**Protein levels in an engineered Pseudomonas putida KT2440 strain grown on D-alanine, D-alanine plus L-malate, or with added p-coumarate**

Pseudomonas putida KT2440 is a soil bacterium used to convert lignin-derived aromatics such as p-coumarate into products. This strain comes from a gene-deletion design, chosen with a genome-scale metabolic model, that couples growth on p-coumarate to glutamine production, with glutamine then converted to the blue pigment indigoidine. Cells were grown to mid-log phase in M9 minimal medium with D-alanine, with D-alanine and L-malate, or with p-coumarate, D-alanine and L-malate. Bacteria break p-coumarate down through feruloyl-CoA synthetase (fcs), a hydratase-lyase and vanillin dehydrogenase (vdh) to 4-hydroxybenzoate, which then feeds the beta-ketoadipate pathway. The study found that in the design strain, aromatic catabolism is rate-limited by one fumarate hydratase isoform (PP_0897). This enzyme has functions beyond its annotation, which makes it hard to inactivate the targeted reaction precisely.

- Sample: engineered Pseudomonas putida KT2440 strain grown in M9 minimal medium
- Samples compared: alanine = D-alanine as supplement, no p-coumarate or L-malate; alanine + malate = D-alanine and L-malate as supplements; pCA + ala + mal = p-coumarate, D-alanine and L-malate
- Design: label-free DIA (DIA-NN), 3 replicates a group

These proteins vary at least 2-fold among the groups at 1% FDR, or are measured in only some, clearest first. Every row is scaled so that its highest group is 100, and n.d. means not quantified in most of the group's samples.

gene	name	alanine	alanine + malate	pCA + ala + mal
vdh	Vanillin dehydrogenase	1	<1	100
PP_3358	Hydroxycinnamoyl-CoA hydratase-lyase	<1	<1	100
PP_2052	Bifunctional enzyme: sugar-phosphatase/mannitol-1-phosphate 5-dehydrogenase	3	10	100
fcs	Feruloyl-CoA-synthetase	1	n.d.	100
PP_3784	Chorismatase FkbO/Hyg5-like N-terminal domain-containing protein	100	11	5
lysA-I	Diaminopimelate decarboxylase	100	5	5
apeB	Probable M18 family aminopeptidase 2	2	n.d.	100
ccoP-II	Cbb3-type cytochrome c oxidase subunit	100	40	2
PP_2065	Multidrug efflux RND transporter	100	41	2
PP_0913	Imelysin-like domain-containing protein	11	17	100
PP_3781	Oxygen-independent Coproporphyrinogen III oxidase family protein	100	5	n.d.
syrB	Syringomycin biosynthesis enzyme 2	100	5	n.d.
yehX	Quaternary amine transport ATP-binding protein	5	32	100
PP_5319	Lipoprotein	100	25	4
ggt	Glutathione hydrolase proenzyme	100	8	16
PP_3785	Uncharacterized protein	100	3	n.d.
PP_3787	Beta-ketoacyl-[acyl-carrier-protein] synthase III N-terminal domain-containing protein	100	5	n.d.
PP_1661	Dehydrogenase subunit	100	n.d.	3
cbcV	Choline / betaine / carnitine ABC transporter-ATP binding subunit	100	16	6
PP_4513	Selenoprotein	4	8	100
ttgB	Probable efflux pump membrane transporter TtgB	5	10	100
exbB	Biopolymer transport protein ExbB	n.d.	2	100
PP_3777	Methyltransferase domain-containing protein	100	2	n.d.
PP_0574	DNA-binding response regulator, LuxR family	100	4	n.d.
PP_0806	Surface adhesion protein	100	18	3
ttgA	Probable efflux pump periplasmic linker TtgA	12	15	100
cumA	Multicopper oxidase	7	55	100
PP_3954	C4-dicarboxylate ABC transporter	100	7	8
quiA	Quinate dehydrogenase (Quinone)	18	4	100
oprH	Outer membrane protein H1	8	100	51
aapQ		100	8	13
glgX	Glycogen debranching enzyme	100	6	7
PP_4867	Branched-chain amino acid ABC transporter, periplasmic amino acid-binding protein (BraC-like)	100	15	17
cheB1	Protein-glutamate methylesterase/protein-glutamine glutaminase of group 1 operon	100	64	8
livF-II	High-affinity branched-chain amino acid transport ATP-binding protein	100	11	18
PP_0870	Glycine betaine/carnitine/choline ABC transporter, periplasmic binding protein	6	27	100
PP_5210	Alcohol dehydrogenase, zinc-containing	100	29	10
PP_2247	Endoribonuclease	100	15	58
dctA	C4-dicarboxylate transport protein	7	17	100
PP_1528	Fe-S metabolism associated domain-containing protein	n.d.	6	100
rbsB	Ribose ABC transporter, periplasmic ribose-binding subunit	100	33	5
PP_4593	DUF465 domain-containing protein	100	44	11
scpC	Propionyl-CoA:succinate CoA transferase	11	11	100
bioB	Biotin synthase	20	13	100
proC	Pyrroline-5-carboxylate reductase	100	22	19
dppA		100	71	19
pydX	dihydrouracil dehydrogenase (NAD(+))	100	53	21
PP_4978	Uncharacterized protein	n.d.	100	9
aapJ		100	11	65
hutU	Urocanate hydratase	12	5	100
ttgC	Probable efflux pump outer membrane protein TtgC	17	20	100
prpE	Propionyl-CoA synthetase	100	11	14
tonB	Protein TonB	n.d.	9	100
malQ	4-alpha-glucanotransferase	100	16	11
PP_0412	Polyamine ABC transporter, periplasmic polyamine-binding protein	100	18	23
PP_4548	Oxidoreductase	28	100	9
cbcX	Choline / betaine / carnitine ABC transporter-substrate binding protein	100	33	18
PP_1492	Chemotaxis protein CheA	100	n.d.	6
PP_3775	Sarcosine oxidase	100	15	19
PP_0488	NADP-dependent dehydrogenase HI_1430	6	6	100
PP_2380	Transporter	53	100	13
PP_2379	Cytochrome oxidase biogenesis protein	15	100	59
gtsA	Mannose/glucose ABC transporter, glucose-binding periplasmic protein	100	87	4
aspC		100	37	4
PP_3174	Oxidoreductase	4	100	32
PP_0893	ThiJ/PfpI family protein	100	17	18
dauA	Catabolic D-arginine dehydrogenase, FAD-dependent	100	8	76
pydA	dihydrouracil dehydrogenase (NAD(+))	100	54	24
PP_0550	NAD(P)-binding domain-containing protein	100	43	9
PP_1057	Transcriptional regulator, PadR family	18	27	100
PP_0767	Transcriptional regulator, LuxR family	8	100	59
treSB	Maltokinase	100	21	15
braC		100	37	27
rpoS	RNA polymerase sigma factor RpoS	100	43	12
PP_2018	BNR domain protein	100	15	n.d.
ptxB	Phosphonate transport system-binding protein	100	81	19
ydcS	Polyamine ABC transporter, periplasmic polyamine-binding protein	100	27	29
PP_2629		4	n.d.	100
PP_2036	4-hydroxy-tetrahydrodipicolinate synthase	100	28	22
PP_1078	ABC transporter, ATP-binding protein	12	28	100
PP_4017	JmjC domain-containing protein	10	n.d.	100
PP_0486	Transcriptional regulator, GntR family	10	n.d.	100
PP_0766	DUF1329 domain-containing protein	100	28	31
PP_0765	Adhesin	12	100	n.d.
PP_0052	Beta-lactamase domain protein, putative hydrolase	100	8	n.d.
PP_1726	ABC transporter, periplasmic binding protein	100	27	22
PP_1659	Cytochrome C	100	n.d.	15
PP_2942	Response regulator	100	12	14
oprG	Outer membrane protein OprG	14	100	85
PP_5175	HlyD family secretion protein	100	14	9
hyuC	N-carbamoyl-beta-alanine amidohydrolase/allantoine amidohydrolase 2	100	29	29
PP_1152	Membrane fusion efflux protein	17	24	100
phoP	Two component system DNA-binding transcriptional dual regulator	29	100	82
PP_4870	Azurin	79	100	27
selB	Selenocysteyl-tRNA-specific translation elongation factor	100	84	20
eutC	Ethanolamine ammonia-lyase small subunit	100	80	26
PP_1372	AAA+ ATPase domain-containing protein	100	40	17
glgE	Alpha-1,4-glucan:maltose-1-phosphate maltosyltransferase	100	35	20
iscS-II	cysteine desulfurase	100	97	19
hupA	DNA-binding protein HU-alpha	100	33	26
ghrB	2-ketoaldonate reductase / hydroxypyruvate/glyoxylate reductase	27	19	100
czrSA	Sensor protein	100	78	11
flgM	Negative regulator of flagellin synthesis	100	63	15
metY		97	19	100
acsA2	Acetyl-coenzyme A synthetase 2	100	40	20
PP_5365	Fatty acid methyltransferase	100	71	20
PP_0887	histidine kinase	22	100	34
cspA-I	Major cold shock protein	100	28	21
PP_5345	Acetyltransferase, GNAT family	26	100	46
PP_0613	Amidase family protein	100	16	n.d.
aguA	Agmatine deiminase	100	23	38
aspA	Aspartate ammonia-lyase	27	80	100
PP_4748	Amino acid ABC transporter, periplasmic amino acid-binding protein	100	45	14
PP_3611	Uncharacterized protein	100	27	40
PP_4054	DUF2934 domain-containing protein	100	35	12
aphA	Acetylpolyamine aminohydrolase	100	n.d.	19
PP_4515	Transcriptional regulator, MarR family	23	41	100
PP_4969	DUF1090 domain-containing protein	100	88	20
ddlA	D-alanine--D-alanine ligase A	100	12	44
PP_2833	Transcriptional regulator, LysR family	100	11	n.d.
PP_1585	Antidote protein	95	100	26
recN	DNA repair protein RecN	14	9	100
PP_3814	Polyamine ABC transporter, periplasmic polyamine-binding protein	100	8	20
tesA	Acyl-CoA thioesterase I/protease I/lysophospholipase L1	100	55	16
mgtE	Magnesium transporter MgtE	28	17	100
PP_1946	Oxidoreductase, short chain dehydrogenase/reductase family	100	13	14
fleN		100	46	11
dppA-II	Dipeptide ABC transporter-periplasmic binding protein	100	61	27
fbpA	Iron(III) iron ABC transporter, periplasmic iron-binding protein	15	47	100
PP_4849	DnaK protein	25	31	100
ycfJ	Regulator of flagellation	17	100	58
PP_4115	Uncharacterized protein	100	34	15
mqo2	Probable malate:quinone oxidoreductase 2	23	64	100
glpK	Glycerol kinase	48	28	100
acnA		100	41	27
braE		100	n.d.	22
pntB	NAD(P) transhydrogenase subunit beta	70	100	28
ccoO-I	Cytochrome c oxidase subunit, cbb3-type	60	100	32
yfgD	Arsenate reductase	88	100	32
PP_5007	Polyhydroxyalkanoate granule-associated protein GA2	100	55	37
dppA-III	Dipeptide ABC transporter-periplasmic binding protein	100	63	38
PP_3622	Isoquinoline 1-oxidoreductase, beta subunit	100	30	43
folK	2-amino-4-hydroxy-6-hydroxymethyldihydropteridine pyrophosphokinase	13	100	85
lpdV	Dihydrolipoyl dehydrogenase	100	56	18
ybiT	Probable ATP-binding protein YbiT	13	48	100
PP_2700	Glutathione-dependent peroxiredoxin	67	18	100
PP_1983	PAS/PAC/GAF sensor-containing diguanylate cyclase/phosphodiesterase	100	25	22
braF		100	39	31
PP_1517	RND efflux transporter	14	n.d.	100
ccoP-I	Cbb3-type cytochrome c oxidase subunit	64	100	35
ohr	Organic hydroperoxide resistance protein	100	32	83
cyoB	Cytochrome bo(3) ubiquinol oxidase subunit 1	35	66	100
PP_3145	DUF3313 domain-containing protein	100	30	26
PP_3822	Cytochrome c family protein	100	49	18
PP_1122	OmpA family protein	100	21	19
hpd	4-hydroxyphenylpyruvate dioxygenase	48	29	100
potA	Spermidine/putrescine import ATP-binding protein PotA	100	31	20
zapE	Cell division protein ZapE	24	32	100
capB	Cold shock protein CapB	39	37	100
PP_1971	DUF1285 domain-containing protein	69	100	18
PP_1822	GST N-terminal domain-containing protein	28	37	100
ycaC-I	Hydrolase	100	39	40
PP_5157	Solute-binding protein family 3/N-terminal domain-containing protein	100	21	14
PP_0763	Medium-chain-fatty-acid CoA ligase	99	100	32
dpkA	Delta(1)-pyrroline-2-carboxylate/Delta(1)-piperideine-2-carboxylate reductase	95	100	30
ycgB	Type IV piliation protein	100	72	34
PP_2505	GAF domain/GGDEF domain protein	100	19	n.d.
PP_3359	Hydroxycinnamic acid degradation regulator	22	19	100
PP_1786	Glycosyl transferase	75	32	100
PP_5156	DUF4399 domain-containing protein	100	71	35
oprF	Outer membrane porin F	52	100	40
PP_1738	Serine/threonine protein kinase	100	n.d.	17
PP_2130	Soluble lytic transglycosylase	100	41	22
PP_3097	Type VI secretion system baseplate subunit TssF	63	27	100
PP_4393	Chemotaxis protein	100	31	26
fusB	Elongation factor G 2	100	39	37
vacJ	VacJ lipoprotein	n.d.	100	11
PP_1747	UPF0270 protein PP_1747	79	100	19
rpmE	Large ribosomal subunit protein bL31	28	43	100
selA	L-seryl-tRNA(Sec) selenium transferase	100	77	26
csrA	Translational regulator CsrA	100	13	16
PP_0596	Omega-amino acid--pyruvate aminotransferase	100	73	38
PP_0181	TIGR02647 family protein	88	100	35
gltI	Glutamate / aspartate ABC transporter-periplasmic binding protein	100	70	40
PP_1721	Phosphoserine phosphatase	100	40	27
sdhD	Succinate dehydrogenase hydrophobic membrane anchor subunit	37	59	100
PP_2396	DUF4174 domain-containing protein	100	75	36
PP_1487	Tellurite resistance TerB family protein	32	100	42
phoQ	histidine kinase	33	100	91
PP_5259	HTH-type transcriptional regulator TrpI	17	100	47
ygaY	Uncharacterized transporter YgaY	23	100	86
stcD	N-methylproline demethylase	100	68	35
PP_3128	non-specific protein-tyrosine kinase	100	46	27
gcd	Quinoprotein glucose dehydrogenase	95	100	41
PP_1153	Lipoprotein	48	100	27
PP_2359	Type 1 pili subunit CsuA/B protein	100	16	n.d.
PP_0998	DUF5064 domain-containing protein	100	90	26
ybgJ	Allophanate hydrolase subunit	44	100	16
davB	Tryptophan 2-monooxygenase	54	100	37
PP_1389	Oxaloacetate decarboxylase	31	33	100
nfnB	6,7-dihydropteridine reductase	28	62	100
PP_4428	Amino acid ABC transporter, periplasmic amino acid-binding protein	100	29	47
cyoA	Ubiquinol oxidase subunit 2	40	75	100
PP_1184	Dienelactone hydrolase family protein	100	48	33
PP_0637	Transposase	17	22	100
gcvP2	Glycine dehydrogenase (decarboxylating) 2	100	39	22
treZ	Malto-oligosyltrehalose trehalohydrolase	100	19	19
PP_4030	Enoyl-CoA hydratase/isomerase family protein	21	100	22
spuE	Spermidine/putrescine ABC transporter-periplasmic subunit	100	67	38
hmgC	Maleylacetoacetate isomerase	86	24	100
PP_0017	Transcriptional regulator	43	38	100
fadH	2,4-dienoyl-CoA reductase	28	30	100
ndh	NADH dehydrogenase	25	100	65
rep	ATP-dependent DNA helicase Rep	15	17	100
est		100	16	47
pydP	PydP transporter, NCS1 nucleoside transporter family	100	37	31
mmsA-I	methylmalonate-semialdehyde dehydrogenase (CoA acylating)	100	80	43
PP_0693	Chromosome partitioning protein ParA	45	37	100
aldB-I	Aldehyde dehydrogenase	100	69	46
hpf	Ribosome hibernation promoting factor	91	100	45
PP_2652	Hydratase/decarboxylase	100	67	15
hemN	Coproporphyrinogen-III oxidase	100	93	40
ansB	Glutaminase-asparaginase	100	44	47
dppD	ABC-type dipeptide transporter	83	100	40
ttcA	tRNA-cytidine(32) 2-sulfurtransferase	31	49	100
PP_4959	Diguanylate cyclase	100	25	n.d.
katG	Catalase-peroxidase	100	56	40
aapP		100	28	29
PP_0803	Membrane fusion protein (MFP) family protein	100	30	n.d.
PP_0215	Response regulator	100	36	14
PP_2121	Lipoprotein	99	100	37
chrR	Quinone reductase	100	48	41
PP_2213	Acyl-CoA synthetase	100	43	25
PP_4780	Acyl-CoA dehydrogenase	100	66	34
hemA	Glutamyl-tRNA reductase	100	24	34
PP_0738	Short-chain dehydrogenase	81	100	20
PP_0909	Imelysin-like domain-containing protein	30	51	100
ydiJ	D-2-hydroxyglutarate dehydrogenase	34	100	92
PP_0396	UPF0229 protein PP_0396	100	69	40
yfhM	Alpha-2-macroglobulin	100	25	26
PP_0085	DUF883 domain-containing protein	25	100	19
PP_1795	Uncharacterized protein	58	23	100
PP_3504	DUF1652 domain-containing protein	100	84	29
PP_1111	Synthetase	100	98	18
ihfA	Integration host factor subunit alpha	100	64	41
phrB		100	17	n.d.
artJ	L-arginine ABC transporter-periplasmic binding subunit	100	78	45
spuD	Spermidine/putrescine ABC transporter-periplasmic subunit	100	76	39
katA	Catalase	100	85	36
PP_0235	Peroxidase	100	71	46
pprA		100	47	33
clpV	Protein ClpV1	83	44	100
PP_2292	Uncharacterized protein	100	47	51
leuC	3-isopropylmalate dehydratase large subunit	100	69	48
PP_2874	Uncharacterized protein	100	31	65
PP_1104	AotO-related protein	100	80	20
lexA1	LexA repressor 1	21	84	100
pcaR	Transcription regulatory protein (Pca regulon)	31	86	100
phaC		100	58	19
gcvH1	Glycine cleavage system H protein 1	100	63	42
ldhA	D-lactate dehydrogenase	100	21	89
PP_3431	ThiJ/PfpI family protein	100	36	33
nadA	Quinolinate synthase	22	18	100
PP_3638	Acyl-CoA dehydrogenase	100	27	38
PP_1274	Oxidoreductase, short-chain dehydrogenase/reductase family	90	100	34
PP_4785	Sel1 repeat family protein	100	23	21
lldD	L-lactate dehydrogenase	31	100	45
leuD	3-isopropylmalate dehydratase small subunit	100	70	47
ppiA	Peptidyl-prolyl cis-trans isomerase	100	77	41
PP_5312	SCP2 domain-containing protein	19	n.d.	100
fliY	Periplasmic cystine-binding protein	99	100	42
purA	Adenylosuccinate synthetase	87	45	100
hutH	Histidine ammonia-lyase	34	37	100
PP_1722	ABC transporter, ATP-binding protein	100	36	36
cadA-III	P-type Zn(2+) transporter	100	36	26
yiaD	OmpA/MotB domain-containing protein	40	75	100
sbp-I	Sulfate ABC transporter	100	52	38
deaD	ATP-dependent RNA helicase DeaD	47	49	100
PP_1518	DUF4197 domain-containing protein	69	100	34
lrp	Leucine-responsive regulatory protein	42	100	83
cspD	Cold shock-like protein CspD	100	45	41
fadD-II	Long-chain-fatty-acid--CoA ligase	100	63	44
PP_0120	High-affinity zinc uptake system protein ZnuA	100	54	25
coaBC		86	34	100
ltaE	L-threonine aldolase	57	32	100
mlaE	Intermembrane phospholipid transport system permease protein MlaE	30	39	100
sdhB	Succinate dehydrogenase iron-sulfur subunit	49	90	100
phaA	Poly(3-hydroxyalkanoate) polymerase 1	100	74	42
cioA	Ubiquinol oxidase subunit I, cyanide insensitive	35	100	62
PP_3140	Glycosyl transferase, group 2 family protein	100	32	33
hinT	Aminoacyl-adenylate hydrolase/purine nucleoside phosphoramidase	100	55	42
PP_3599	5-dehydro-4-deoxyglucarate dehydratase	24	26	100
PP_2884	XRE family transcriptional regulator	100	27	47
PP_4707	OsmY-related protein	100	n.d.	26
PP_3100	Type VI secretion protein	97	43	100
PP_3720	NAD(P)H quinone oxidoreductase	100	100	42
dapF	Diaminopimelate epimerase	100	44	46
braG		100	81	49
psd	Phosphatidylserine decarboxylase proenzyme	31	81	100
PP_2320	L,D-TPase catalytic domain-containing protein	100	86	45
PP_2323	N-acetyltransferase domain-containing protein	100	86	32
ntrC		100	28	27
PP_0742	Renalase	100	73	44
yqhD	Alcohol dehydrogenase, NAD(P)-dependent	36	33	100
PP_4421	Aminotransferase	100	39	61
coq7	3-demethoxyubiquinol 3-hydroxylase	58	100	43
PP_4602	Transcriptional regulator, AraC family	13	100	n.d.
PP_4770	DUF2076 domain-containing protein	41	71	100
plpB	NLPA lipoprotein	100	95	39
PP_0541	Acetyltransferase, GNAT family	100	77	45
PP_0858	Methionine/glutamine aminotransferase	85	100	38
PP_2310	Methyl-accepting chemotaxis transducer	100	99	45
PP_3491	3-hydroxyisobutyryl-CoA hydrolase	100	52	50
dsbC	Thiol:disulfide interchange protein	37	100	55
PP_0202	CBS domain-containing protein	100	57	38
PP_2187	Universal stress protein family	100	92	48
PP_5252	Amidohydrolase 3 domain-containing protein	100	34	29
PP_4981	UPF0312 protein PP_4981	100	45	66
PP_4669	OmpA family protein	76	28	100
bkdB	Dihydrolipoamide acetyltransferase component of pyruvate dehydrogenase complex	100	48	43
pncC	NMN amidohydrolase	74	100	25
PP_3134	Transferase	100	33	40
glgP	Alpha-1,4 glucan phosphorylase	100	76	47
PP_1232	Putative beta-barrel assembly-enhancing protease	100	61	42
ppkB	ADP/GDP-polyphosphate phosphotransferase	100	55	40
patD	Medium chain aldehyde dehydrogenase	100	51	37
PP_2345	PepSY domain-containing protein	50	100	n.d.
PP_4249	KANL3/Tex30 alpha/beta hydrolase-like domain-containing protein	89	100	31
PP_5378	Metal-binding protein	100	78	35
PP_5174	Efflux membrane fusion protein, RND family	100	30	n.d.
fruB	phosphoenolpyruvate--protein phosphotransferase	100	32	28
PP_3984	Transposase	100	50	41
ispF	2-C-methyl-D-erythritol 2,4-cyclodiphosphate synthase	100	31	83
PP_3093	Type VI secretion system baseplate subunit TssK	77	35	100
PP_5395	N(4)-bis(aminopropyl)spermidine synthase C-terminal domain-containing protein	100	49	60
rhlE-I	DEAD-box ATP-dependent RNA helicase RhpA	44	42	100
ypfJ	Zinc metalloprotease	100	47	43
PP_1121	OmpA family protein	100	53	45
PP_1056	Iron-chelator utilization protein	51	41	100
metQ	Methionine ABC transporter, periplasmic binding protein	90	100	44
trkA	Trk system potassium uptake protein TrkA	49	100	97
fadE	Acyl-coenzyme A dehydrogenase	100	65	39
amaB	aldehyde dehydrogenase (NAD(+))	100	82	46
glgB	1,4-alpha-glucan branching enzyme GlgB	100	71	39
PP_3602	2,5-dioxovalerate dehydrogenase	100	41	45
PP_4932	D-arabinose 1-dehydrogenase	100	81	33
bktB	Beta-ketothiolase BktB	100	77	49
PP_4594	Cystathionine gamma-synthase	86	100	45
pcnB	Poly(A) polymerase I	41	45	100
alaC	Aminotransferase	70	100	46
mutS	DNA mismatch repair protein MutS	46	75	100
ptxS	HTH-type transcriptional regulator PtxS	100	59	40
yheS	Probable ATP-binding protein YheS	45	38	100
PP_0163	Transcriptional regulator	53	33	100
PP_1204	Lipoprotein	100	39	45
lolE	Lipoprotein releasing system, permease protein	33	100	99
fdxA	Ferredoxin 1	39	80	100
ibpA	Small heat shock protein IbpA	53	41	100
PP_1475	CAIB/BAIF family protein	100	87	45
PP_1842	Glutamine amidotransferase, class I	100	90	38
rplC	Large ribosomal subunit protein uL3	41	70	100
PP_0886	DUF541 domain-containing protein	75	47	100
PP_3090	OmpA domain protein	83	42	100
PP_1832	Oxidase	41	100	97
rbsR	DNA-binding transcriptional repressor	100	56	34
rplT	Large ribosomal subunit protein bL20	41	73	100
PP_1987	Methlytransferase, UbiE/COQ5 family	100	72	43
PP_1510	Carboxyvinyl-carboxyphosphonate phosphorylmutase	100	39	32
rimM	Ribosome maturation factor RimM	37	54	100
mrcB	Penicillin-binding protein 1B	36	89	100
PP_3019	Carbon-nitrogen hydrolase family protein	100	38	93
rplQ	Large ribosomal subunit protein bL17	40	66	100
PP_2745	Universal stress protein family	54	45	100
glnD	Bifunctional uridylyltransferase/uridylyl-removing enzyme	100	74	44
rplU	Large ribosomal subunit protein bL21	42	71	100
yfcH	Conserved protein with NAD(P)-binding Rossmann-fold domain	94	100	37
PP_4949	Peptidase, TldD/PmbA family	100	74	38
nuoB	NADH-quinone oxidoreductase subunit B	45	66	100
PP_2422	Carboxymuconolactone decarboxylase-like domain-containing protein	100	45	51
PP_1060	Glutamate synthase, large subunit	94	100	43
uup	ATP-binding protein Uup	48	51	100
bfr-I	Bacterioferritin	100	94	38
tam	Trans-aconitate methyltransferase	90	100	47
rplS	Large ribosomal subunit protein bL19	46	67	100
PP_3443	Glyceraldehyde-3-phosphate dehydrogenase	79	100	39
mupP	N-acetylmuramic acid 6-phosphate phosphatase	63	100	48
PP_0777	Glutathione peroxidase	100	45	47
mlaD	Phospholipid ABC transporter binding protein	44	81	100
ycaO	Cofactor of beta-methylthiolation of ribosomal protein S12	37	48	100
rplV	Large ribosomal subunit protein uL22	44	60	100
hyi	Hydroxypyruvate isomerase	100	44	66
ppc	Phosphoenolpyruvate carboxylase	100	71	46
ribH	6,7-dimethyl-8-ribityllumazine synthase	67	37	100
mutL	DNA mismatch repair protein MutL	41	69	100
PP_5055	Sulfurtransferase	38	94	100
PP_2507	Oxidoreductase, short-chain dehydrogenase/reductase family	100	46	47
PP_5267	Cytochrome c5	100	80	41
PP_0002	Uncharacterized protein PP_0002	77	46	100
PP_1686	Glutathione peroxidase	100	49	n.d.
eutB	Ethanolamine ammonia-lyase large subunit	100	94	43
rplN	Large ribosomal subunit protein uL14	49	67	100
paaZ	Oxepin-CoA hydrolase/3-oxo-5,6-dehydrosuberyl-CoA semialdehyde dehydrogenase	100	n.d.	41
PP_5002	Gamma-butyrobetaine hydroxylase-like N-terminal domain-containing protein	96	100	43
PP_5094	Pyridoxal phosphate homeostasis protein	80	100	42
zwfA	Glucose-6-phosphate 1-dehydrogenase	48	100	100
curA	NADPH-dependent curcumin/dihydrocurcumin reductase	48	78	100
PP_2306	Lipoprotein	100	41	97
PP_4942	GNAT family N-acetyltransferase	48	42	100
PP_4851	Phosphate starvation-inducible protein, PSIF	100	65	50
ytnA	Uncharacterized amino acid permease YtnA	61	44	100
bioH	Pimeloyl-[acp] methyl ester esterase	100	68	43
tpiA	Triosephosphate isomerase	100	49	75
uvrB	UvrABC system protein B	100	69	44
thiI	tRNA sulfurtransferase	52	44	100
PP_0063	Lipid A biosynthesis lauroyl acyltransferase	46	100	86
tatD	Mg-dependent cytoplasmic DNase / RNase	48	71	100
PP_1663	Dehydrogenase	100	74	47
pucM	5-hydroxyisourate hydrolase	100	78	50
mscMB	Mechanosensing system component YbdG	n.d.	51	100
exbD	Biopolymer transport protein ExbD	n.d.	n.d.	100
azoR2	FMN-dependent NADH:quinone oxidoreductase 2	n.d.	n.d.	100
PP_3126	Polysaccharide exported protein	100	n.d.	n.d.
glpD	Glycerol-3-phosphate dehydrogenase	n.d.	n.d.	100
PP_2361	Chaperone protein	100	n.d.	n.d.
PP_3354	Acyl-CoA dehydrogenase, ferrulic acid biotransformation protein	n.d.	n.d.	100
ttgR	Probable HTH-type transcriptional regulator TtgR	n.d.	n.d.	100
PP_0178	Efflux pump	n.d.	n.d.	100
PP_2006	Protein OrfX2/OrfX3/P47 domain-containing protein	100	n.d.	n.d.
PP_3355	Beta-ketothiolase	n.d.	n.d.	100

The enzymes of the upper p-coumarate pathway (fcs, the PP_3358 hydratase-lyase and vdh) are near baseline without p-coumarate and rise sharply when it is supplied, as does the TtgA/TtgB efflux pump, which exports aromatic compounds. On D-alanine alone, the stationary-phase sigma factor RpoS, the cbb3-type oxidase subunit ccoP-II, lysA-I and a gene cluster around PP_3777–PP_3787 are highest. The three media differ in more than one supplement, so a difference cannot always be traced to a single compound.